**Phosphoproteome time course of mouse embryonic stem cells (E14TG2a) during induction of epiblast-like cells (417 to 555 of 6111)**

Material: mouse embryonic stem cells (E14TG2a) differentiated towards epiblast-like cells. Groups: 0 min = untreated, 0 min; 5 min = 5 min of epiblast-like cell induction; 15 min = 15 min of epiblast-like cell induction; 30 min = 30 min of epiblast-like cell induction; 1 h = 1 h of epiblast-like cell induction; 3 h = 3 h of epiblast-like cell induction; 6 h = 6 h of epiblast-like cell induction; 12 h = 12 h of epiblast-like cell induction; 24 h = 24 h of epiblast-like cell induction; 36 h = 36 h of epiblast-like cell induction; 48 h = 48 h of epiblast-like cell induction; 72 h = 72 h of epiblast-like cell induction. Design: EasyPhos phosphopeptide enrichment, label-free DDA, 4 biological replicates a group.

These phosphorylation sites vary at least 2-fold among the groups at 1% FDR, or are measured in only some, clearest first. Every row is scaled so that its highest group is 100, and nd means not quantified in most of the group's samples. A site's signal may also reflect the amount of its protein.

| gene name | residue | accession | description | 0 min | 5 min | 15 min | 30 min | 1 h | 3 h | 6 h | 12 h | 24 h | 36 h | 48 h | 72 h |
| --- | --- | --- | --- | --- | --- | --- | --- | --- | --- | --- | --- | --- | --- | --- | --- |
| Zbtb44 | S161 | Q8R0A2 | Zinc finger and BTB domain-containing protein 44 | 100 | 78 | 81 | 61 | 75 | 85 | 98 | 92 | 46 | 25 | 11 | 12 |
| Foxk1 | T422 | P42128 | Forkhead box protein K1 | 4 | 16 | 17 | 34 | 31 | 25 | 21 | 25 | 32 | 23 | 41 | 100 |
| Nfkb1 | S447 | P25799 | Nuclear factor NF-kappa-B p105 subunit | 39 | 46 | 16 | 100 | 76 | 56 | 83 | 79 | 31 | 4 | nd | 5 |
| Epha2 | S898 | Q03145 | Ephrin type-A receptor 2 | 13 | 69 | 65 | 100 | 79 | 63 | 30 | 26 | 24 | 44 | 16 | 11 |
| Peak1 | S1203 and/or S1206 | Q69Z38 | Inactive tyrosine-protein kinase PEAK1 | 58 | 14 | 15 | 12 | 21 | 43 | 88 | 100 | 43 | 18 | 12 | 10 |
| Tfe3 | S545 | Q64092 | Transcription factor E3 | 12 | 14 | 10 | 9 | 22 | 21 | 35 | 48 | 69 | 100 | 76 | 33 |
| Rap1gap2 | S594 | Q5SVL6 | Rap1 GTPase-activating protein 2 | 100 | 85 | 85 | 87 | 68 | 39 | 36 | 32 | 19 | 12 | nd | 15 |
| Map1b | S1781 | P14873 | Microtubule-associated protein 1B | 6 | 24 | 40 | 28 | 57 | 82 | 63 | 44 | 34 | 44 | 87 | 100 |
| Foxi3 | S266 | D3Z120 | Forkhead box protein I3 | nd | nd | nd | nd | nd | nd | 2 | 7 | 52 | 100 | 59 | 72 |
| Sptan1 | S1029 | P16546 | Spectrin alpha chain, non-erythrocytic 1 | 46 | 7 | 8 | 7 | 7 | nd | 53 | 100 | 43 | 52 | 80 | 24 |
| Trim24 | S1029 | Q64127 | Transcription intermediary factor 1-alpha | 100 | 9 | 8 | 2 | 2 | 2 | 2 | 2 | 2 | 2 | 6 | 8 |
| Agfg1 | S362 | Q8K2K6 | Arf-GAP domain and FG repeat-containing protein 1 | 64 | 84 | 100 | 45 | 50 | 25 | 3 | 3 | 5 | 14 | 10 | 10 |
| Ticrr | S1836 | Q8BQ33 | Treslin | nd | 100 | 81 | 43 | 3 | 3 | 3 | nd | 1 | <1 | nd | nd |
| Rell1 | S158 | Q8K2J7 | RELT-like protein 1 | 12 | 99 | 100 | 92 | 68 | 59 | 36 | 19 | 20 | 12 | 8 | 17 |
| Pxn | S258 | Q8VI36 | Paxillin | nd | 15 | 24 | 55 | 68 | 100 | 81 | 100 | 53 | 11 | 15 | 47 |
| Ahnak | S5555 | E9Q616 | AHNAK nucleoprotein | 25 | 31 | 34 | 36 | 44 | 67 | 82 | 100 | 51 | 35 | 10 | 5 |
| Igf2r | S2476 | Q07113 | Cation-independent mannose-6-phosphate receptor | 44 | 100 | 100 | 68 | 49 | 39 | 22 | 13 | 12 | 14 | 16 | 25 |
| Stmn1 | S25 | P54227 | Stathmin | 14 | 73 | 67 | 100 | 58 | 27 | 16 | 9 | 26 | 59 | 30 | 25 |
| Dock5 | S1765 | B2RY04 | Dedicator of cytokinesis protein 5 | 21 | 15 | 18 | 75 | 70 | 71 | 76 | 100 | 70 | 58 | 59 | 40 |
| Skt | S1550 | A2AQ25 | Sickle tail protein | 8 | 83 | 100 | 77 | 74 | 22 | 7 | 5 | 6 | 21 | 11 | 11 |
| Iws1 | S667 | Q8C1D8 | Protein IWS1 homolog | 4 | 100 | 88 | 96 | 51 | 21 | 12 | 11 | 12 | 23 | 13 | 12 |
| Ajuba | S143 | Q91XC0 | LIM domain-containing protein ajuba | nd | 5 | 13 | 22 | 30 | 42 | 63 | 94 | 100 | 49 | 92 | 81 |
| Tex2 | S265 | Q6ZPJ0 | Testis-expressed protein 2 | 20 | 96 | 85 | 100 | 91 | 43 | 10 | 10 | 9 | 21 | 15 | 13 |
| Akap12 | S1351 | Q9WTQ5 | A-kinase anchor protein 12 | 25 | 19 | 18 | 29 | 35 | 45 | 64 | 89 | 100 | 73 | 83 | 82 |
| Tgoln1 | S210 | Q62313 | Trans-Golgi network integral membrane protein 1 | 23 | 13 | 12 | 13 | 17 | 17 | 38 | 51 | 67 | 100 | 66 | 53 |
| Epb4.1l1 | S677 | A2AUK5 | Band 4.1-like protein 1 | 61 | 81 | 72 | 100 | 91 | 72 | 71 | 61 | 53 | 41 | 20 | 11 |
| Mtus1 | S1204 | Q5HZI1 | Microtubule-associated tumor suppressor 1 homolog | 18 | 21 | 16 | 23 | 58 | 76 | 83 | 100 | 72 | 38 | 18 | 14 |
| Rptor | S859 | Q8K4Q0 | Regulatory-associated protein of mTOR | 9 | 31 | 31 | 48 | 66 | 67 | 85 | 100 | 90 | 88 | 78 | 74 |
| Klf3 | S78 | Q60980 | Krueppel-like factor 3 | 95 | 96 | 99 | 89 | 85 | 100 | 73 | 48 | 39 | 23 | 23 | 43 |
| Nhsl3 | S842 | A2A7S8 | NHS-like protein 3 | 100 | 41 | 37 | 20 | 22 | 35 | 48 | 37 | 23 | 19 | 18 | 7 |
| Foxn3 | S85 | Q499D0 | Forkhead box protein N3 | 34 | 48 | 40 | 26 | 22 | 20 | 15 | 22 | 63 | 94 | 100 | 94 |
| Znf687 | S242 | Q9D2D7 | Zinc finger protein 687 | 34 | 40 | 27 | 35 | 41 | 32 | 26 | 18 | 10 | 8 | 27 | 100 |
| Arvcf | S334 | P98203 | Splicing regulator ARVCF | 40 | 8 | 10 | 10 | 10 | 20 | 39 | 100 | 80 | 49 | 31 | 27 |
| Fam193a | S969 | M0QWZ1 | Protein FAM193A | 21 | 58 | 96 | 95 | 100 | 58 | 32 | 24 | 34 | 37 | 15 | 14 |
| Ptpn21 | S679 | Q62136 | Tyrosine-protein phosphatase non-receptor type 21 | 42 | 13 | 10 | 20 | 17 | 26 | 68 | 73 | 62 | 55 | 44 | 100 |
| Tbc1d15 | S201 | Q9CXF4 | TBC1 domain family member 15 | 16 | 9 | 10 | 12 | 15 | 38 | 58 | 100 | 74 | 62 | 67 | 94 |
| Oxr1 | S201 | Q4KMM3 | Oxidation resistance protein 1 | nd | 62 | 78 | 100 | 96 | 48 | nd | nd | nd | 26 | 10 | 10 |
| Slc39a6 | S488 | Q8C145 | Zinc transporter ZIP6 | nd | 100 | 82 | 73 | 48 | 23 | 22 | 20 | 29 | 30 | 24 | 17 |
| Nup133 | S37 | Q8R0G9 | Nuclear pore complex protein Nup133 | 25 | 100 | 96 | 73 | 43 | 25 | 32 | 9 | 32 | 39 | 19 | 30 |
| Ahdc1 | T1502 | Q6PAL7 | Transcription factor Gibbin | 13 | 94 | 100 | 76 | 54 | 16 | 11 | 11 | 23 | 37 | 42 | 44 |
| Phldb1 | S580 and/or S585 | Q6PDH0 | Pleckstrin homology-like domain family B member 1 | nd | 12 | 14 | 24 | 17 | 14 | 42 | 100 | 69 | 36 | 42 | 45 |
| Ppp1r12a | S507 | Q9DBR7 | Protein phosphatase 1 regulatory subunit 12A | 10 | 81 | 73 | 100 | 74 | 39 | 14 | 9 | 13 | 40 | 20 | 24 |
| Gprasp1 | S629 | Q5U4C1 | G-protein coupled receptor-associated sorting protein 1 | 54 | 7 | 7 | 15 | 18 | 32 | 50 | 100 | 74 | 31 | 41 | 42 |
| Spen | S1237 | Q62504 | Msx2-interacting protein | 79 | 92 | 82 | 78 | 85 | 72 | 100 | 96 | 72 | 65 | 78 | 6 |
| Rilpl1 | S349 | Q9JJC6 | RILP-like protein 1 | 13 | 23 | 26 | 38 | 50 | 49 | 49 | 42 | 53 | 62 | 79 | 100 |
| Sin3a | T284 | Q60520 | Paired amphipathic helix protein Sin3a | 54 | 83 | 100 | 58 | 40 | 14 | 7 | 9 | 11 | 16 | 9 | 2 |
| Jade1 | S90 | Q6ZPI0 | Protein Jade-1 | 84 | 79 | 81 | 97 | 100 | 94 | 73 | 62 | 73 | 83 | 44 | 12 |
| Nvl | S214 | Q9DBY8 | Nuclear valosin-containing protein-like | 35 | 32 | 30 | 13 | 30 | 29 | 43 | 28 | 67 | 100 | 83 | 75 |
| Pom121 | S355 | Q8K3Z9 | Nuclear envelope pore membrane protein POM 121 | 30 | 81 | 65 | 84 | 100 | 73 | 69 | 32 | 8 | 8 | 12 | 42 |
| Zfhx2 | S1118 | Q2MHN3 | Zinc finger homeobox protein 2 | 59 | 73 | 73 | 100 | 95 | 88 | 44 | 60 | 28 | 19 | 16 | 17 |
| Scrib | S1284 | Q80U72 | Protein scribble homolog | 23 | 70 | 75 | 100 | 64 | 38 | 26 | 13 | 17 | 37 | 26 | 21 |
| Bcl7c | S106 | O08664 | B-cell CLL/lymphoma 7 protein family member C | 39 | 40 | 37 | 21 | 25 | 24 | 40 | 28 | 25 | 5 | 33 | 100 |
| Mideas | T696 | E9Q2I4 | Mitotic deacetylase associated SANT domain protein | 44 | 86 | 100 | 68 | 13 | 4 | 10 | 17 | 16 | 16 | 15 | 24 |
| Dnmt1 | S140 | P13864 | DNA (cytosine-5)-methyltransferase 1 | 49 | 44 | 53 | 100 | 43 | 22 | 9 | 7 | 6 | 19 | 14 | 11 |
| Chd2 | S1800 and/or S1806 | E9PZM4 | Chromodomain-helicase-DNA-binding protein 2 | 40 | 43 | 67 | 62 | 100 | 98 | 68 | 83 | 40 | 20 | 8 | 8 |
| Eif3c | S11 | Q8R1B4 | Eukaryotic translation initiation factor 3 subunit C | 23 | 17 | 22 | 28 | 45 | 49 | 43 | 62 | 58 | 84 | 100 | 71 |
| Bcas3 | S503 | Q8CCN5 | BCAS3 microtubule associated cell migration factor | 100 | 49 | 40 | nd | 6 | 6 | nd | nd | nd | nd | 5 | nd |
| Nup98 | S612 | Q6PFD9 | Nuclear pore complex protein Nup98-Nup96 | 20 | 72 | 100 | 82 | 85 | 49 | 7 | 23 | 17 | 21 | 26 | 31 |
| Dock7 | S452 | Q8R1A4 | Dedicator of cytokinesis protein 7 | 76 | 100 | 77 | 83 | 47 | 22 | nd | nd | 8 | 26 | 27 | 42 |
| Slc4a7 | S238 | Q8BTY2 | Sodium bicarbonate cotransporter 3 | 23 | 8 | 4 | 11 | 9 | 18 | 12 | 20 | 33 | 12 | 95 | 100 |
| Svil | S857 | Q8K4L3 | Supervillin | 58 | 99 | 100 | 51 | 22 | 19 | 11 | nd | 9 | 18 | nd | nd |
| Cybc1 | S170 | Q3TYS2 | Cytochrome b-245 chaperone 1 | 30 | 33 | 55 | 96 | 100 | 76 | 80 | 51 | 30 | 17 | 15 | 20 |
| Slc12a6 | S1029 | Q924N4 | Solute carrier family 12 member 6 | 24 | 90 | 100 | 99 | 58 | 32 | 20 | 13 | 11 | nd | nd | nd |
| Braf | S714 | P28028 | Serine/threonine-protein kinase B-raf | 26 | 27 | 22 | 28 | 27 | 29 | 40 | 47 | 56 | 74 | 100 | 69 |
| Plekhh1 | S517 and/or S521 | Q80TI1 | Pleckstrin homology domain-containing family H member 1 | nd | 4 | nd | 26 | 53 | 77 | 51 | 100 | 27 | nd | nd | nd |
| Arid3a | S82 | Q62431 | AT-rich interactive domain-containing protein 3A | 100 | 85 | 89 | 81 | 72 | 98 | 95 | 76 | 45 | 22 | 22 | 45 |
| Vim | S7 | P20152 | Vimentin | nd | 100 | 97 | 67 | 51 | 56 | nd | 50 | 50 | 30 | 17 | 10 |
| Yes1 | S26 | Q04736 | Tyrosine-protein kinase Yes | 52 | 76 | 69 | 100 | 59 | 65 | 61 | 41 | 30 | 18 | 9 | 12 |
| Sh3pxd2a | S1008 | O89032 | SH3 and PX domain-containing protein 2A | 72 | 100 | 96 | 66 | nd | 46 | 40 | 61 | 48 | 22 | 17 | 16 |
| Phactr4 | S145 | Q501J7 | Phosphatase and actin regulator 4 | 25 | 100 | 94 | 88 | 80 | 34 | 20 | 21 | 12 | 27 | 15 | 19 |
| Reps1 | S475 | O54916 | RalBP1-associated Eps domain-containing protein 1 | 59 | 100 | 98 | 72 | 36 | 21 | 9 | 5 | 4 | 10 | 5 | 6 |
| Zc3hav1 | S257 | D3Z5I1 | Zinc finger CCCH-type antiviral protein 1 | 100 | 63 | 63 | 46 | 56 | 69 | 61 | 81 | 42 | 9 | 6 | nd |
| Cybc1 | S168 | Q3TYS2 | Cytochrome b-245 chaperone 1 | 31 | 46 | 64 | 93 | 100 | 82 | 80 | 48 | 33 | 16 | 14 | 21 |
| Hes1 | S12 | P35428 | Transcription factor HES-1 | 71 | 44 | 64 | 42 | 53 | 100 | 45 | 23 | 6 | 9 | nd | nd |
| Tns1 | S1468 | E9Q0S6 | Tensin-1 | 69 | 47 | 24 | 37 | 40 | 31 | 65 | 100 | 40 | 16 | 7 | nd |
| Ibtk | S1005 | Q6ZPR6 | Inhibitor of Bruton tyrosine kinase | 20 | 11 | 10 | 11 | 17 | 29 | 36 | 72 | 100 | 68 | 77 | 44 |
| Ahdc1 | S1498 | Q6PAL7 | Transcription factor Gibbin | 13 | 94 | 100 | 76 | 55 | 16 | 11 | 12 | 24 | 38 | 44 | 48 |
| Lpar1 | S346 | P61793 | Lysophosphatidic acid receptor 1 | 35 | 69 | 68 | 79 | 71 | 88 | 100 | 43 | 74 | 87 | 56 | 8 |
| Znf423 | S55 | Q80TS5 | Zinc finger protein 423 | 11 | 11 | 10 | 13 | 11 | 7 | 9 | 48 | 100 | 59 | 53 | 68 |
| Zfp600 | S131 | A2A7V0 | Zinc finger protein 600 | 32 | 35 | 38 | 12 | 22 | 27 | 55 | 39 | 79 | 100 | 45 | 14 |
| Frmd6 | S522 | Q8C0V9 | FERM domain-containing protein 6 | 75 | 42 | 40 | 50 | 28 | 56 | 100 | 91 | 30 | 18 | 17 | 15 |
| Camsap3 | S499 | Q80VC9 | Calmodulin-regulated spectrin-associated protein 3 | nd | 76 | 100 | 67 | 84 | nd | 11 | 9 | 18 | 26 | 12 | 15 |
| Dmtn | S22 | Q9WV69 | Dematin | 15 | 56 | 58 | 76 | 100 | 91 | 74 | 60 | 65 | 41 | 25 | nd |
| Vim | S51 | P20152 | Vimentin | 50 | 65 | 60 | 35 | 35 | 61 | 100 | 51 | 66 | 41 | 20 | 11 |
| Tjp3 | S359 | Q9QXY1 | Tight junction protein ZO-3 | 3 | 2 | nd | 2 | 1 | 2 | 2 | nd | nd | nd | 2 | 100 |
| Plekhg3 | S1155 and/or S1158 | Q4VAC9 | Pleckstrin homology domain-containing family G member 3 | 11 | 69 | 84 | 77 | 100 | 58 | 54 | 14 | 20 | 24 | 11 | 11 |
| Pycard | S193 | Q9EPB4 | Apoptosis-associated speck-like protein containing a CARD | 96 | 100 | 69 | 71 | 43 | 65 | 49 | 42 | 22 | 10 | 17 | 23 |
| Tax1bp1 | T157 | Q3UKC1 | Tax1-binding protein 1 homolog | nd | nd | 6 | 100 | 94 | 38 | 32 | 24 | 18 | 13 | 22 | 20 |
| Srrm2 | S1209 | Q8BTI8 | Serine/arginine repetitive matrix protein 2 | 12 | 17 | 16 | 14 | 13 | 11 | 13 | 13 | 15 | 18 | 100 | 60 |
| Fmn2 | S106 and/or S109 | Q9JL04 | Formin-2 | 93 | 72 | 72 | 58 | 100 | 80 | 74 | 55 | 36 | 18 | 12 | 12 |
| Mphosph8 | S400 | Q3TYA6 | M-phase phosphoprotein 8 | 19 | 76 | 99 | 100 | 64 | 25 | 27 | 20 | 28 | 56 | 49 | 31 |
| Arhgef5 | S851 | E9Q7D5 | Rho guanine nucleotide exchange factor 5 | 13 | 12 | 11 | 19 | nd | 14 | 20 | 25 | 23 | 63 | 54 | 100 |
| Smtnl2 | S274 | Q8CI12 | Smoothelin-like protein 2 | 97 | 95 | 100 | 99 | 97 | 100 | 61 | 49 | 22 | 6 | 5 | nd |
| Kctd15 | S35 | Q8K0E1 | BTB/POZ domain-containing protein KCTD15 | 100 | 90 | 88 | 94 | 87 | 56 | 39 | 26 | 23 | 23 | 9 | 11 |
| Prrc2b | S806 | Q7TPM1 | Protein PRRC2B | 73 | 100 | 80 | 79 | 96 | 97 | 96 | 46 | 54 | 44 | 23 | 15 |
| Camsap3 | S368 | Q80VC9 | Calmodulin-regulated spectrin-associated protein 3 | 59 | 100 | 94 | 66 | 69 | 40 | 31 | 26 | 34 | 43 | 17 | 16 |
| Dennd2c | S433 | Q6P9P8 | DENN domain-containing protein 2C | 47 | 65 | 69 | 100 | 80 | 97 | 86 | 96 | 57 | 33 | 17 | 11 |
| Arhgef18 | T1389 | Q6P9R4 | Rho guanine nucleotide exchange factor 18 | 9 | 100 | 81 | 65 | 62 | 18 | 6 | nd | nd | nd | nd | nd |
| Wdr81 | S1570 | Q5ND34 | WD repeat-containing protein 81 | 40 | 94 | 100 | 83 | 84 | 69 | 42 | 13 | nd | 21 | nd | 23 |
| Tmc8 | S658 | Q7TN58 | Transmembrane channel-like protein 8 | 18 | 100 | 89 | 80 | 71 | 56 | 43 | 27 | 13 | 9 | nd | nd |
| Prrc2b | S793 | Q7TPM1 | Protein PRRC2B | 60 | 98 | 72 | 84 | 100 | 90 | 71 | 38 | 39 | 37 | 26 | 18 |
| Dennd2b | S619 | Q924W7 | DENN domain-containing protein 2B | 84 | 100 | 78 | 58 | 51 | 40 | 21 | 17 | 27 | 27 | nd | 22 |
| Ptpn21 | S676 | Q62136 | Tyrosine-protein phosphatase non-receptor type 21 | 44 | 14 | 10 | 21 | 17 | 26 | 49 | 51 | 47 | 43 | 42 | 100 |
| Foxo1 | S284 | Q9R1E0 | Forkhead box protein O1 | 23 | 14 | 12 | 10 | 16 | 22 | 35 | 40 | 70 | 60 | 68 | 100 |
| Rprd2 | S457 and/or S459 | Q6NXI6 | Regulation of nuclear pre-mRNA domain-containing protein 2 | 19 | 69 | 100 | 87 | 49 | 12 | 7 | 10 | 10 | 9 | 14 | 20 |
| Bin1 | S304 | O08539 | Myc box-dependent-interacting protein 1 | 23 | 18 | 15 | 20 | 17 | 19 | 17 | 21 | 91 | 100 | 79 | 78 |
| Zbtb10 | S537 | E9Q8X5 | Zinc finger and BTB domain containing 10 | 67 | 95 | 83 | 75 | 89 | 100 | 64 | 46 | 14 | 7 | 7 | 15 |
| Plcb4 | T886 | Q91UZ1 | Phosphoinositide phospholipase C | 62 | 75 | 100 | 82 | 89 | 60 | 7 | 5 | 12 | 22 | 13 | 19 |
| Nup188 | S1727 | Q6ZQH8 | Nucleoporin NUP188 | 21 | 47 | 71 | 99 | 100 | 67 | 45 | 34 | 51 | 64 | 43 | 35 |
| Slk | S777 | O54988 | STE20-like serine/threonine-protein kinase | 33 | 100 | nd | 22 | 10 | nd | 6 | nd | nd | 3 | 6 | nd |
| Znf608 | S626 | Q56A10 | Zinc finger protein 608 | nd | nd | nd | nd | nd | nd | nd | nd | 3 | 22 | 51 | 100 |
| Slc52a3 | S266 | Q9D6X5 | Solute carrier family 52, riboflavin transporter, member 3 | 100 | 97 | 86 | 81 | 78 | 62 | 61 | 23 | 10 | nd | nd | nd |
| Irs2 | S362 | P81122 | Insulin receptor substrate 2 | nd | 16 | 12 | 13 | 22 | 43 | 54 | 41 | 25 | 37 | 55 | 100 |
| Bcl9l | S951 | Q67FY2 | B-cell CLL/lymphoma 9-like protein | 24 | 88 | 78 | 100 | 86 | 30 | nd | nd | nd | 10 | nd | 20 |
| Jade1 | S704 | Q6ZPI0 | Protein Jade-1 | 83 | 100 | 94 | 85 | 79 | nd | 74 | 68 | 74 | 66 | 38 | 16 |
| Apc | T1265 and/or S1270 | Q61315 | Adenomatous polyposis coli protein | 97 | 100 | 91 | 74 | 26 | 16 | 21 | 18 | 10 | 10 | nd | nd |
| Frmd6 | S525 | Q8C0V9 | FERM domain-containing protein 6 | 76 | 48 | 52 | 58 | 45 | 71 | 100 | 85 | 30 | 16 | 17 | 13 |
| Synj1 | S1084 | Q8CHC4 | Synaptojanin-1 | 100 | 84 | 78 | 68 | 61 | 40 | 42 | 42 | 34 | 26 | 19 | 16 |
| Dock6 | S878 | E9QPN7 | Dedicator of cytokinesis protein 6 | 91 | 100 | 77 | 64 | 55 | 29 | 13 | 13 | 13 | 22 | 12 | 7 |
| Arpp19 | S104 | P56212 | cAMP-regulated phosphoprotein 19 | 100 | 69 | 71 | 24 | nd | nd | nd | 3 | nd | nd | nd | 15 |
| Faf1 | S581 | P54731 | FAS-associated factor 1 | 22 | 23 | 22 | 23 | 23 | 25 | 29 | 21 | 28 | 54 | 99 | 100 |
| Klf3 | S71 | Q60980 | Krueppel-like factor 3 | 84 | 84 | 80 | 78 | 79 | 100 | 71 | 43 | 34 | 20 | 20 | 42 |
| Hmmr | S50 | Q00547 | Hyaluronan mediated motility receptor | 100 | 83 | 85 | 17 | 28 | 26 | 32 | 45 | 58 | 18 | 13 | 11 |
| Klc3 | S501 | Q91W40 | Kinesin light chain 3 | 10 | 6 | 10 | 12 | 20 | 19 | 14 | 8 | 17 | 24 | 43 | 100 |
| Ahnak | S4890 | E9Q616 | AHNAK nucleoprotein | 30 | 100 | 89 | 86 | 65 | 39 | 31 | 18 | 17 | 10 | nd | nd |
| Nfatc2 | S223 | Q60591 | Nuclear factor of activated T-cells, cytoplasmic 2 | 10 | 21 | 19 | 18 | 15 | 19 | 24 | 57 | 100 | 90 | 62 | 29 |
| Gemin5 | S1414 | Q8BX17 | Gem-associated protein 5 | 16 | 28 | 16 | 30 | 34 | 34 | 27 | 26 | 33 | 53 | 77 | 100 |
| Kif14 | S386 | L0N7N1 | Kinesin-like protein KIF14 | 20 | 19 | 13 | 33 | 30 | 30 | 47 | 72 | 83 | 100 | 65 | 78 |
| Snx2 | S117 | Q9CWK8 | Sorting nexin-2 | 46 | 100 | 51 | 25 | 17 | 6 | 6 | 6 | 6 | nd | nd | nd |
| Larp1 | T1048 | Q6ZQ58 | La-related protein 1 | 21 | 100 | 83 | 76 | 56 | 24 | 13 | 12 | 17 | 39 | 27 | 30 |
| Irs2 | S1089 | P81122 | Insulin receptor substrate 2 | 15 | 6 | nd | 9 | 6 | 19 | 22 | 15 | 7 | 15 | 25 | 100 |
| Rps6ka1 | S352 | P18653 | Ribosomal protein S6 kinase alpha-1 | 15 | 83 | 82 | 100 | 78 | 27 | 14 | 12 | 12 | 20 | 19 | 12 |
| Tjp2 | S147 | Q9Z0U1 | Tight junction protein 2 | 6 | 16 | 4 | 11 | 10 | 15 | 35 | 100 | 87 | 94 | 69 | 17 |
| Tsc22d4 | S271 | Q9EQN3 | TSC22 domain family protein 4 | 56 | 100 | 76 | 93 | 88 | 55 | 28 | 19 | 17 | 32 | 21 | 31 |
| Elf3 | S232 | Q3UPW2 | ETS-related transcription factor Elf-3 | 100 | 60 | nd | 87 | 85 | 21 | 31 | 33 | 19 | 13 | 10 | nd |
| Lima1 | S735 | Q9ERG0 | LIM domain and actin-binding protein 1 | 100 | 63 | 42 | 16 | 9 | nd | 4 | 4 | 3 | 4 | nd | nd |
| Mideas | T707 | E9Q2I4 | Mitotic deacetylase associated SANT domain protein | 45 | 84 | 100 | 47 | 10 | 6 | 9 | 16 | 17 | 22 | 11 | 17 |
| Taf6 | S532 | Q62311 | Transcription initiation factor TFIID subunit 6 | 36 | 100 | 93 | 60 | 46 | 17 | 8 | 15 | 14 | 20 | 16 | 23 |
| Znf687 | S243 | Q9D2D7 | Zinc finger protein 687 | 12 | 26 | 41 | 23 | 42 | 36 | 33 | 7 | 18 | 4 | 38 | 100 |